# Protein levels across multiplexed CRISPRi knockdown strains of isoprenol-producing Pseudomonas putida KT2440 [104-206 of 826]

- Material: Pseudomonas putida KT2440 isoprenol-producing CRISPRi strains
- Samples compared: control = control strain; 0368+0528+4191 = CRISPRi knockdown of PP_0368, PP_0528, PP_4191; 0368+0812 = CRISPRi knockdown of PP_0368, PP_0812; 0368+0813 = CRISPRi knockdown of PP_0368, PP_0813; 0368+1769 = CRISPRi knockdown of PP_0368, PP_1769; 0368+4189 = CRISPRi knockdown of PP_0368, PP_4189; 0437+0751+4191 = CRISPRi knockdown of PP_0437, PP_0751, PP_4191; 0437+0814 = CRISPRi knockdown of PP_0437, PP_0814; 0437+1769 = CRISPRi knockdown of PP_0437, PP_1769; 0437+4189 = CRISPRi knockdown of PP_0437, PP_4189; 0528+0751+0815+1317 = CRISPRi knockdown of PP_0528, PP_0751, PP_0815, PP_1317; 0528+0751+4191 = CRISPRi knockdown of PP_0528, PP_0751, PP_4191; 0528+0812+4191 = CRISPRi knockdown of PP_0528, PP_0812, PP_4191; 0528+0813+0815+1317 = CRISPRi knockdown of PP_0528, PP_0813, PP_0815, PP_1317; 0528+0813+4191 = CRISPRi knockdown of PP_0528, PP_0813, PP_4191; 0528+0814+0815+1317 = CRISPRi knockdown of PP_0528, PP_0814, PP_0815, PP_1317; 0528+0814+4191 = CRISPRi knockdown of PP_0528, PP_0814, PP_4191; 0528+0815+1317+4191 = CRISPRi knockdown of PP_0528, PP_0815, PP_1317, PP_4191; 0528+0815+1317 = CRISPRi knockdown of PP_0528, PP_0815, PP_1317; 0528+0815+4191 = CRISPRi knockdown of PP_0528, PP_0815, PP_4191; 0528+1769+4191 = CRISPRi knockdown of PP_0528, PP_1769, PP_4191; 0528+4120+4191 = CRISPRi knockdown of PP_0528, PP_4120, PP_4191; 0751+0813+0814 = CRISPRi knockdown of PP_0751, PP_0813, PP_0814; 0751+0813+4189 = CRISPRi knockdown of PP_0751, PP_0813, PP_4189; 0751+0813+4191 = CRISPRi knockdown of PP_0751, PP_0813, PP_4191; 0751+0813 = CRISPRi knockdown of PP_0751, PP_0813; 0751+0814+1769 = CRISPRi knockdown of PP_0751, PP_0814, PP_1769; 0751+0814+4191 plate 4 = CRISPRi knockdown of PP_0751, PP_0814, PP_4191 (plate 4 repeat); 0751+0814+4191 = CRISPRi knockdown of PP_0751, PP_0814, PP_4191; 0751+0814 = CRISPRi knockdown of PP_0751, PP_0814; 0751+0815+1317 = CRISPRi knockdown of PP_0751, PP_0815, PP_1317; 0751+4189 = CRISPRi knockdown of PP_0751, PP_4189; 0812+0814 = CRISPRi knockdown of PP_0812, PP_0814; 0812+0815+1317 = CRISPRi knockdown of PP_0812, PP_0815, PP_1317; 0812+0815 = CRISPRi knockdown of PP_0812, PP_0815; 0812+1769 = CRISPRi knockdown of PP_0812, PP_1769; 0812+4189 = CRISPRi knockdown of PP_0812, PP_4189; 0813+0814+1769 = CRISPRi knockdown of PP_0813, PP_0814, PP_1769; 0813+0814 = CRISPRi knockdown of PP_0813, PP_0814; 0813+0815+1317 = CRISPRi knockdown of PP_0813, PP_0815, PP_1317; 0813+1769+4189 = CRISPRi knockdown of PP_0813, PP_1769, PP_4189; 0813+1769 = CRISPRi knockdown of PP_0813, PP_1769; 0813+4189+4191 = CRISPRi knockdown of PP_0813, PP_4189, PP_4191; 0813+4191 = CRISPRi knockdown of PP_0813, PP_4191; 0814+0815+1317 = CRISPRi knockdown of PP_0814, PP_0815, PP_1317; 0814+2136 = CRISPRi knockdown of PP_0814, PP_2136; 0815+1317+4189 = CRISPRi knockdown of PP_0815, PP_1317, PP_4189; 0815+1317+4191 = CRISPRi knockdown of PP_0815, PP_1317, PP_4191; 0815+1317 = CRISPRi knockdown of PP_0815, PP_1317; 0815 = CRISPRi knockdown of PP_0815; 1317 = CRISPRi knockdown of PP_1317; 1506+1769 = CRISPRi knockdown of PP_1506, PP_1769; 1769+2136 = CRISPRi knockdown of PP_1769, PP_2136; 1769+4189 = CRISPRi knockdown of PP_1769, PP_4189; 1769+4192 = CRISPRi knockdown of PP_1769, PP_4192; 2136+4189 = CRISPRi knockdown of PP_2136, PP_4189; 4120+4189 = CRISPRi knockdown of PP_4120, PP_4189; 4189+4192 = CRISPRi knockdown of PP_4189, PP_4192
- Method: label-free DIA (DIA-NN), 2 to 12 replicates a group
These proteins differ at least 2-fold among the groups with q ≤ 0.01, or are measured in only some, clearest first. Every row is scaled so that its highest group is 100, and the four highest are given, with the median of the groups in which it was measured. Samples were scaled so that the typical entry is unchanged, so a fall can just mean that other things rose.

| gene | name | levels |
| --- | --- | --- |
| PP_1659 | Cytochrome C | 0528+1769+4191 (100), 0815+1317 (75), 0528+0813+0815+1317 (55), 0528+0814+0815+1317 (52), median of 37 (12) |
| arcB | Ornithine carbamoyltransferase, catabolic | 0815 (100), 0815+1317 (94), 0528+0815+4191 (82), 0528+0813+0815+1317 (80), median of 58 (50) |
| fadAx | 3-ketoacyl-CoA thiolase | 0751+0814+4191 plate 4 (100), 0751+0814+4191 (96), 0528+0813+0815+1317 (83), 0813+4189+4191 (76), median of 58 (39) |
| oadA | Oxaloacetate decarboxylase, alpha subunit | 0751+4189 (100), 0751+0814 (94), 0813+1769+4189 (83), 0751+0813+4189 (72), median of 58 (34) |
| PP_0544 | Ethanolamine transporter | 0437+4189 (100), 0528+0812+4191 (92), 0815+1317 (86), 0815 (82), median of 58 (49) |
| csuC | Type 1 pili usher pathway chaperone CsuC | 0528+4120+4191 (100), 0528+1769+4191 (99), 0815+1317 (97), 0437+0814 (87), median of 58 (42) |
| PP_1359 | Membrane protein FxsA | 0751+0813+0814 (100), 0813+0814+1769 (92), 0751+0813+4189 (91), 0368+0528+4191 (83), median of 58 (64) |
| PP_2380 | Transporter | 0812+0815+1317 (100), 0814+0815+1317 (92), 0528+0814+0815+1317 (87), 0815 (86), median of 57 (39) |
| PP_0837 | Regulator of flagellation | 0815+1317+4191 (100), 0437+4189 (85), control (80), 0368+0528+4191 (77), median of 58 (44) |
| PP_2422 | Alkyl hydroperoxide reductase AhpD | control (100), 0815+1317+4191 (98), 0528+0751+0815+1317 (85), 0528+0815+4191 (82), median of 55 (25) |
| PP_3761 | Sensor histidine kinase/response regulator | 0815+1317 (100), 0815 (97), 0813+0814+1769 (77), 0437+0814 (72), median of 58 (31) |
| pntB | NAD(P) transhydrogenase subunit beta | 0528+1769+4191 (100), 0812+4189 (99), 0814+0815+1317 (92), 0812+0814 (90), median of 32 (27) |
| nuoI | NADH-quinone oxidoreductase subunit I | 0368+1769 (100), 0751+0813+4189 (95), 0751+0813+0814 (93), 0813+1769+4189 (90), median of 58 (60) |
| glgP | Alpha-1,4 glucan phosphorylase | 0528+0812+4191 (100), 0437+4189 (98), 0528+4120+4191 (95), 4189+4192 (91), median of 58 (66) |
| PP_4310 | Hydantoin racemase, putative | 0751+0813+4189 (100), 0813+1769+4189 (91), 0528+0814+0815+1317 (80), 1769+4189 (78), median of 58 (37) |
| sdhA | Succinate dehydrogenase flavoprotein subunit | 1769+4189 (100), 0751+0814+1769 (97), 0751+4189 (95), 0437+4189 (88), median of 58 (68) |
| PP_0258 | LysM domain protein | 0815+1317 (100), 0528+4120+4191 (87), 0815 (87), 0528+1769+4191 (78), median of 58 (34) |
| PP_1016 | Sugar ABC transporter, permease protein | 1769+2136 (100), 0528+1769+4191 (86), 0528+0815+1317 (79), 0814+2136 (75), median of 58 (48) |
| PP_4923 | Outer membrane efflux protein | 0528+0813+0815+1317 (100), 0814+0815+1317 (91), 0528+0815+1317 (84), 0528+0815+4191 (82), median of 58 (50) |
| trpE | Anthranilate synthase, component I | 0528+0815+4191 (100), 1506+1769 (90), 1769+4189 (87), 0437+1769 (77), median of 58 (56) |
| cioA | Ubiquinol oxidase subunit I, cyanide insensitive | 0528+0814+0815+1317 (100), 0815 (89), 0815+1317 (88), 0528+0815+1317 (87), median of 45 (40) |
| nuoB | NADH-quinone oxidoreductase subunit B | 0751+0813+0814 (100), 0813+1769+4189 (91), 0751+0814 (88), 0813+0814+1769 (86), median of 58 (67) |
| PP_3106 | Uncharacterized protein | 0528+0815+1317 (100), 1317 (89), 0528+4120+4191 (88), 0437+0814 (82), median of 58 (21) |
| PP_2663 | GfdT protein | 0815+1317+4191 (100), control (45), 0528+0813+0815+1317 (37), 0528+1769+4191 (36), median of 33 (14) |
| PP_1486 | Polyamine ABC transporter, periplasmic polyamine-binding protein | 0815+1317 (100), 0815 (94), 0813+0815+1317 (71), 0528+0813+0815+1317 (71), median of 58 (33) |
| PP_1832 | 1,2-dihydroxy-3-keto-5-methylthiopentene dioxygenase | 0813+1769+4189 (100), 0528+0815+4191 (76), 0812+0815 (73), 0751+0813 (70), median of 58 (20) |
| PP_3988 | ATP-binding protein | 0751+0814 (100), 0815+1317 (92), 0528+0815+1317 (89), 0528+1769+4191 (89), median of 58 (49) |
| PP_1015 | Sugar ABC transporter, periplasmic sugar-binding protein | 0528+1769+4191 (100), 0528+0815+1317 (85), 0814+2136 (77), 0813+4189+4191 (75), median of 58 (40) |
| PP_3108 | Rhs-related protein | 0528+0815+1317 (100), 1506+1769 (73), 0815+1317 (67), 0814+0815+1317 (65), median of 58 (29) |
| PP_0354 | CBS domain protein | 0751+0813 (100), 0368+1769 (95), 0528+0815+4191 (91), 0751+0815+1317 (86), median of 58 (44) |
| PP_0296 | Glycine betaine/L-proline ABC transporter, periplasmic binding protein | 0528+0814+4191 (100), 0528+0812+4191 (96), 0813+0815+1317 (92), 0528+0813+0815+1317 (91), median of 58 (67) |
| adk | Adenylate kinase | 0368+0812 (100), 0528+0815+1317 (98), 0813+0814 (96), 0812+0814 (95), median of 58 (62) |
| nuoG | NADH-quinone oxidoreductase subunit G | 0437+1769 (100), 1317 (97), 0528+0815+1317+4191 (96), 0368+1769 (92), median of 58 (73) |
| fusB | Elongation factor G 2 | 0815+1317 (100), 0815 (67), 0437+0814 (56), 0813+0815+1317 (52), median of 51 (16) |
| PP_3781 | Oxygen-independent Coproporphyrinogen III oxidase family protein | 0528+0815+1317 (100), 0437+0814 (48), 0812+0815 (30), 0815+1317 (27), median of 13 (19) |
| PP_2345 | PepSY domain-containing protein | 0813+0814+1769 (100), 0528+0814+0815+1317 (75), 0815 (74), 0815+1317 (70), median of 58 (45) |
| fadB2x | 3-hydroxyacyl-CoA dehydrogenase FadB2x | 0751+0814+4191 plate 4 (100), 0751+0814+4191 (94), 0528+0813+0815+1317 (75), 0814+0815+1317 (66), median of 58 (29) |
| PP_0375 | Prolyl oligopeptidase family protein | control (100), 0815+1317+4191 (84), 0813+0815+1317 (58), 0528+0751+4191 (56), median of 40 (16) |
| algY | Alginate biosynthesis negative regulator, serine protease AlgY | 4189+4192 (100), 0751+4189 (94), 0437+4189 (90), 0751+0813+4191 (89), median of 58 (56) |
| PP_3787 | Beta-ketoacyl-[acyl-carrier-protein] synthase III N-terminal domain-containing protein | 0528+0815+1317 (100), 0437+0814 (93), 0812+0815 (68), 0815+1317 (66), median of 13 (38) |
| PP_3924 | SCP2 domain-containing protein | 2136+4189 (100), 1769+2136 (95), 0368+0812 (81), 0368+0813 (70), median of 58 (26) |
| PP_1018 | Sugar ABC transporter, ATP-binding subunit | 0813+1769+4189 (100), 1769+2136 (91), 0528+1769+4191 (83), control (83), median of 58 (58) |
| PP_2687 | DUF403 domain-containing protein | 0528+0815+4191 (100), 0528+0813+0815+1317 (89), 0528+0812+4191 (85), 0528+0751+0815+1317 (81), median of 58 (59) |
| fumC-1 | Fumarate hydratase class II | 0528+4120+4191 (100), 0813+4189+4191 (38), 0368+0812 (27), 0814+0815+1317 (25), median of 21 (6) |
| arcC | Carbamate kinase | 0528+0813+0815+1317 (100), 0814+0815+1317 (92), 0815 (90), 0815+1317 (84), median of 58 (45) |
| PP_2936 | ABC transporter, ATP-binding protein | 0751+0814+4191 (100), 0813+1769+4189 (98), 0368+0813 (96), control (93), median of 58 (65) |
| rbsB | Ribose ABC transporter, periplasmic ribose-binding protein | 0528+0751+0815+1317 (100), 0528+0815+4191 (99), 0528+0815+1317 (97), 0813+0814 (96), median of 58 (41) |
| PP_4863 | Branched-chain amino acid ABC transporter, ATP-binding protein | 0814+2136 (100), 0815+1317+4191 (98), 1317 (73), 0813+4189+4191 (69), median of 56 (42) |
| PP_2007 | P-47-related protein | 0815+1317 (100), 0528+0813+0815+1317 (37), 0528+1769+4191 (36), 0528+0814+0815+1317 (27), median of 32 (9) |
| oprB-1 | Porin B | 0814+2136 (100), 0528+0814+0815+1317 (94), 0813+0814 (94), 0813+1769+4189 (91), median of 58 (51) |
| accD | Acetyl-coenzyme A carboxylase carboxyl transferase subunit beta | 0812+0815 (100), 0751+0814+4191 (90), 0812+1769 (88), 0437+0814 (88), median of 58 (76) |
| PP_0763 | Medium-chain-fatty-acid CoA ligase | 0528+0812+4191 (100), 0528+0813+4191 (93), 0528+0814+0815+1317 (93), 0815 (92), median of 58 (58) |
| PP_0202 | CBS domain protein | 0528+4120+4191 (100), 0815 (95), 0528+0812+4191 (88), 0815+1317 (87), median of 58 (33) |
| PP_5044 | GTP-binding protein TypA/BipA | 0813+1769+4189 (100), 0815+1317+4191 (98), 0751+0813+0814 (95), 2136+4189 (94), median of 58 (72) |
| PP_3140 | Glycosyl transferase, group 2 family protein | 0815 (100), 0815+1317 (77), 0813+4189+4191 (68), 0751+4189 (64), median of 54 (31) |
| clpA | ATP-dependent Clp protease, ATP-binding subunit ClpA | 0815+1317+4191 (100), 0751+0813+0814 (95), 1769+4189 (94), 0813+1769+4189 (93), median of 58 (66) |
| PP_0998 | DUF5064 domain-containing protein | 0815+1317 (100), 0812+0815+1317 (82), 0815 (82), 0528+0815+4191 (81), median of 58 (49) |
| PP_2308 | Acyl-CoA thioesterase II, putative | 1769+2136 (100), 0814+2136 (81), 2136+4189 (64), 0528+0751+0815+1317 (55), median of 53 (18) |
| recA | Protein RecA | 0751+0813+4189 (100), 0813+0814+1769 (86), 0751+0814 (82), 0813+1769+4189 (81), median of 58 (55) |
| PP_0545 | Aldehyde dehydrogenase family protein | 0528+0815+1317 (100), 0528+1769+4191 (94), 0528+0814+0815+1317 (79), 0528+4120+4191 (75), median of 58 (49) |
| PP_1791 | Aldolase/synthase, putative | 0813+0814+1769 (100), 0368+0813 (93), 0528+1769+4191 (88), 0751+0814 (87), median of 58 (45) |
| PP_1548 | Co-chaperone DjlA N-terminal domain-containing protein | 0815+1317+4191 (100), 0437+0751+4191 (84), 0813+4191 (77), 0815+1317+4189 (76), median of 53 (50) |
| ibpB | Heat shock protein Hsp20 | 0813+1769+4189 (100), 0751+0815+1317 (54), 0813+1769 (52), 0751+0813+4189 (51), median of 58 (27) |
| sdhD | Succinate dehydrogenase, hydrophobic membrane anchor protein | 0751+0813+0814 (100), 0813+0814+1769 (100), 0751+0813+4189 (96), 0751+0814+1769 (77), median of 58 (44) |
| nuoE | NADH dehydrogenase I, E subunit | 0751+0813+4189 (100), 0751+0813+0814 (82), 0528+0751+4191 (64), 0368+0528+4191 (64), median of 58 (32) |
| PP_2662 | Porin domain-containing protein | 0815+1317+4191 (100), 0528+1769+4191 (33), 0528+0815+1317 (32), control (20), median of 21 (6) |
| pqqD1 | PqqA binding protein 1 | 1769+4189 (100), 0528+0813+0815+1317 (76), control (67), 0815+1317+4191 (67), median of 34 (13) |
| gnuK | Gluconokinase | 1769+2136 (100), 1506+1769 (86), 1769+4189 (73), 0814+2136 (71), median of 58 (51) |
| tonB | Ferric siderophore transport system, periplasmic binding protein TonB | 0813+0814+1769 (100), 0528+4120+4191 (97), 0813+4189+4191 (95), 0813+0814 (84), median of 41 (38) |
| PP_5391 | Uncharacterized protein | 0813+0814+1769 (100), 0751+0813+0814 (57), 0751+0814 (57), 0814+0815+1317 (54), median of 58 (30) |
| PP_0619 | Branched-chain amino acid ABC transporter, periplasmic amino acid-binding protein | 0812+0815 (100), 0751+0813 (100), 0437+4189 (89), 0751+0814 (85), median of 40 (24) |
| hrpA | ATP-dependent helicase HrpA | 0368+0813 (100), 0368+0528+4191 (98), 0813+1769 (90), 0528+1769+4191 (81), median of 58 (53) |
| PP_0536 | Hemerythrin-like domain-containing protein | 0528+0815+1317 (100), 0815+1317 (89), 0528+1769+4191 (75), 0528+4120+4191 (70), median of 43 (19) |
| rplW | Large ribosomal subunit protein uL23 | 0815+1317+4191 (100), 0813+1769+4189 (89), 0814+2136 (84), 1317 (82), median of 58 (58) |
| bkdB | 2-oxoisovalerate dehydrogenase, lipoamide acyltransferase component | 0813+4189+4191 (100), 0813+1769 (77), 0813+1769+4189 (75), 0751+0815+1317 (74), median of 58 (35) |
| aacC1 | Gentamicin 3-N-acetyltransferase | 0751+0814 (100), 0813+0814+1769 (97), 1769+4189 (96), 1769+2136 (90), median of 58 (59) |
| PP_1662 | Uncharacterized protein | 4189+4192 (100), 0751+0814+4191 plate 4 (91), 0813+1769 (90), 0751+0814+4191 (86), median of 47 (48) |
| PP_2216 | Acyl-CoA dehydrogenase family protein | 0751+0814+4191 plate 4 (100), 0528+0815+1317 (93), 0751+0813+4191 (90), 0528+0813+0815+1317 (84), median of 42 (52) |
| PP_1478 | Xenobiotic reductase, putative | 0528+0815+4191 (100), 0528+0814+4191 (95), 0528+0812+4191 (91), 0814+0815+1317 (82), median of 58 (57) |
| nrdA | Ribonucleoside-diphosphate reductase | 1769+4189 (100), 0751+0814 (84), 0751+0813+0814 (79), 1769+2136 (79), median of 58 (58) |
| ccoO-1 | Cytochrome c oxidase, cbb3-type, subunit II | 0812+4189 (100), 0813+0814+1769 (95), 0812+0814 (93), 0815 (93), median of 56 (33) |
| ptxS | HTH-type transcriptional regulator PtxS | 1506+1769 (100), 1769+2136 (79), 0813+1769+4189 (67), 1769+4192 (60), median of 58 (36) |
| PP_3155 | Outer membrane ferric siderophore receptor, putative | 0528+4120+4191 (100), 0813+4189+4191 (65), 0528+0815+4191 (47), 0528+1769+4191 (39), median of 30 (15) |
| PP_3957 | Choline/carnitine/betaine transporter family protein | 0815 (100), 0528+0814+0815+1317 (79), 0528+0815+4191 (71), 0528+0751+4191 (70), median of 58 (42) |
| ftsZ | Cell division protein FtsZ | 1317 (100), control (96), 2136+4189 (92), 0751+4189 (92), median of 58 (65) |
| exbB | Ferric siderophore transport system protein ExbB | 0528+0813+0815+1317 (100), 0528+4120+4191 (87), 0813+0814 (84), 0812+0815+1317 (83), median of 48 (37) |
| icd | Isocitrate dehydrogenase | 0815+1317 (100), 0528+4120+4191 (95), 0815 (92), 0528+0815+4191 (92), median of 58 (60) |
| PP_5392 | Beta-propeller fold lactonase family protein | 0815 (100), 0751+0813+0814 (77), 0528+0751+4191 (73), 0437+1769 (68), median of 58 (42) |
| PP_4657 | Metallopeptidase, zinc binding | 0528+0813+0815+1317 (100), 0528+0814+0815+1317 (99), 0815+1317 (95), 0528+0751+0815+1317 (91), median of 58 (43) |
| gcd | Glucose dehydrogenase (Pyrroloquinoline-quinone) | 0815+1317 (100), 0815 (93), 0528+0813+0815+1317 (91), 0528+0815+4191 (90), median of 58 (54) |
| PP_2021 | L-alpha-hydroxyglutaric acid gamma-lactonase | 0813+0815+1317 (100), 0815+1317 (99), 0813+4189+4191 (99), 0528+4120+4191 (98), median of 56 (43) |
| PP_3248 | Dyp-type peroxidase family protein | 1769+4189 (100), 0751+0813 (83), 0368+0812 (82), 0751+0813+4189 (71), median of 58 (37) |
| coq7 | 3-demethoxyubiquinol 3-hydroxylase | 0812+0815+1317 (100), 0813+4189+4191 (100), 0814+0815+1317 (89), 0815+1317 (78), median of 49 (33) |
| PP_0868 | Glycine betaine/carnitine/choline ABC transporter, ATP-binding protein, putative | 0813+0814+1769 (100), 1506+1769 (95), 0751+0814 (87), 0368+0813 (83), median of 58 (51) |
| prpB | 2-methylisocitrate lyase | 0751+0813+0814 (100), 0528+0815+4191 (80), 0813+1769 (79), 0813+0814+1769 (79), median of 58 (47) |
| tig | Trigger factor | 0813+1769+4189 (100), 0751+0813+4189 (98), 2136+4189 (94), control (88), median of 58 (71) |
| PP_1113 | Pyridoxal-phosphate dependent enzyme family protein | 0751+0813+0814 (100), 0751+0815+1317 (96), 1769+4189 (90), 0815+1317+4191 (90), median of 58 (51) |
| hpd | 4-hydroxyphenylpyruvate dioxygenase | 0751+0813+0814 (100), 0437+1769 (99), 0528+1769+4191 (99), 0528+0815+1317+4191 (96), median of 58 (40) |
| PP_3699 | Uncharacterized protein | 0751+0814 (100), 0813+0814+1769 (96), 1769+4189 (75), 0812+0814 (72), median of 57 (30) |
| PP_0541 | Acetyltransferase, GNAT family | 0815+1317+4191 (100), 4189+4192 (88), 0528+0812+4191 (79), 0751+0814+4191 plate 4 (78), median of 58 (51) |
| mioC | MioC protein | 0751+0814 (100), 0815+1317+4191 (95), 0751+0813 (93), 0812+0815+1317 (93), median of 58 (71) |
| thiC | Phosphomethylpyrimidine synthase | 1506+1769 (100), 0751+0813+0814 (91), 0813+1769 (89), 1769+4189 (83), median of 58 (62) |
| PP_0396 | UPF0229 protein PP_0396 | 0528+4120+4191 (100), 0813+4189+4191 (99), 0528+0814+4191 (98), 0528+1769+4191 (97), median of 58 (65) |